== Sulfatides and anionic phospholipids in mouse cerebrum and spinal cord with adult-onset CST deletion and Trem2 knockout ==

Cerebroside sulfotransferase (CST) makes sulfatides, sulfated galactosylceramides that are a major lipid of myelin. Deleting CST in adult oligodendrocytes through a floxed allele and an inducible Plp1-CreERT driver causes sulfatide loss, which has been linked to Alzheimer's-like inflammation. Some mice also lack Trem2, a microglial receptor. Cerebrum and spinal cord were profiled by high-resolution shotgun lipidomics in negative mode, covering sulfatides, phosphatidic acid, phosphatidylserine, phosphatidylinositol, phosphatidylglycerol, monolysocardiolipins and related lipids.

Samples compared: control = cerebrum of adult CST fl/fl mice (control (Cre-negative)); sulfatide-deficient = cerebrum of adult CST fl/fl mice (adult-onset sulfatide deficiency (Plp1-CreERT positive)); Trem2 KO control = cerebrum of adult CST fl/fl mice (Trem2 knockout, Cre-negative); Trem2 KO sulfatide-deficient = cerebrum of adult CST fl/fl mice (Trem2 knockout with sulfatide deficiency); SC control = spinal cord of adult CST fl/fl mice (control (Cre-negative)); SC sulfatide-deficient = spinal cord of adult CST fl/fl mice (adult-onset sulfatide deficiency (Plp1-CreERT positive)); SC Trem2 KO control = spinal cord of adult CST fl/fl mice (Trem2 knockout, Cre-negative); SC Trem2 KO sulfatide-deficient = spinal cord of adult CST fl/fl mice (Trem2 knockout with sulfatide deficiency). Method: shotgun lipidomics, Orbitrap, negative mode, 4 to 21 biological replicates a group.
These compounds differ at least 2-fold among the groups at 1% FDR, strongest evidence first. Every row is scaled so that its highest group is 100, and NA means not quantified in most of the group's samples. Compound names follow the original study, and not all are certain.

compound	control	sulfatide-deficient	Trem2 KO control	Trem2 KO sulfatide-deficient	SC control	SC sulfatide-deficient	SC Trem2 KO control	SC Trem2 KO sulfatide-deficient
PI 16:1_20:4	2	3	2	3	92	96	90	100
PA 18:0_20:2	15	5	12	4	100	51	95	59
PA 18:0_20:1	18	8	16	6	100	64	89	70
PS 18:0_20:2	16	9	15	8	100	70	94	74
PS 18:0_20:1	17	10	16	8	100	77	98	82
SHexCer 18:1;O2/24:2;O	22	9	22	9	99	81	100	81
SHexCer 18:1;O2/22:1;O	27	11	27	10	96	77	100	78
PA 18:0_18:2 or PA 18:1_18:1	26	13	21	11	100	64	95	68
PA 18:0_22:4	45	20	30	12	100	70	87	65
SHexCer 18:1;O2/24:0	31	14	36	12	98	80	100	78
PA 18:0_20:4	32	17	24	13	100	77	93	81
PA 16:0_18:1	31	16	26	14	100	79	94	83
PS 20:0_20:1 or PS 18:0_22:1	21	20	18	15	100	97	95	98
PS 20:0_20:2 or PS 18:0_22:2	27	18	24	15	100	78	92	74
SHexCer 18:1;O2/23:0	37	20	41	17	96	76	100	79
SHexCer 18:1;O2/24:1	45	19	50	17	100	75	99	74
PS 20:0_22:2	26	19	21	17	100	88	89	93
PA 18:0_18:1	44	23	40	18	100	71	92	72
PA 16:0_16:1	38	19	31	19	94	94	94	100
PI 18:1_22:6	20	20	30	30	90	90	90	100
MLCL 18:1_18:1_18:1	40	20	40	40	100	100	80	100
PA 16:0_18:2	42	21	37	24	100	89	92	89
PI 18:0_22:6	23	21	25	28	98	93	94	100
SHexCer 18:1;O2/24:2	54	23	53	21	100	82	94	79
PS 18:0_18:2	27	21	23	22	100	86	94	88
PI 18:0_18:2	32	24	36	30	100	84	92	88
PS 18:0_18:1	42	27	43	25	100	92	92	88
PS 22:6_22:6	28	25	26	26	94	100	94	97
SHexCer 18:1;O2/25:1	73	30	76	26	100	83	100	80
PS 20:0_22:4	48	31	44	27	100	91	100	94
PG 18:0/18:1	59	91	72	100	29	32	27	29
PS 20:1_22:6	41	29	34	27	98	78	100	83
PS 18:1_20:4	39	30	31	28	100	90	95	97
PS 18:0_22:6	100	99	90	94	33	33	31	33
CL 18:2_18:2_18:2_20:4	100	93	88	86	34	34	32	41
PI 16:0_18:1	80	100	81	92	35	35	36	38
PI P-18:0/20:4	72	74	83	100	35	30	26	30
SHexCer 18:1;O2/24:0;O	91	36	100	40	81	62	87	60
CL 18:2_18:2_20:2_22:6 or CL 18:1_18:2_20:3_22:6	100	88	95	82	44	45	42	48
SHexCer 18:1;O2/25:0 or SHexCer 18:1;O2/24:1;O	95	40	100	38	76	55	78	54
SHexCer 18:1;O2/22:0;O	100	45	91	41	87	65	94	64
PG 16:0/16:0	52	48	52	57	96	100	96	100
PI 16:0/16:0	42	44	50	44	94	94	94	100
PS 18:0_20:4	77	56	75	49	100	93	93	96
PI 18:0_22:4	57	43	71	43	100	86	100	86
PA 16:0_16:0	71	47	59	47	100	94	94	94
PG 18:2/18:2	87	90	90	100	39	45	39	45
BMP 18:2_20:4 or BMP 16:0_22:6	43	50	38	50	75	88	63	100
MLCL 18:1_18:1_22:6	47	33	67	67	100	100	100	100
CL 18:2_18:2_20:1_22:6 or CL 18:1_18:2_20:2_22:6	100	88	94	78	56	56	50	63
MLCL 18:2_18:2_20:3 or MLCL 18:2_18:1_20:4	50	50	50	50	100	100	100	100

Sulfatide species are lower in the CST-deleted groups, by about half or more in cerebrum and by about a fifth in spinal cord. This happens whether or not Trem2 is present, consistent with the deletion working. Several phosphatidic acid and phosphatidylserine species carrying 20:1 or 20:2 chains, which are typical of myelin, follow a similar pattern and are much higher in spinal cord, whereas PG 18:0/18:1 is about two- to three-fold higher in cerebrum.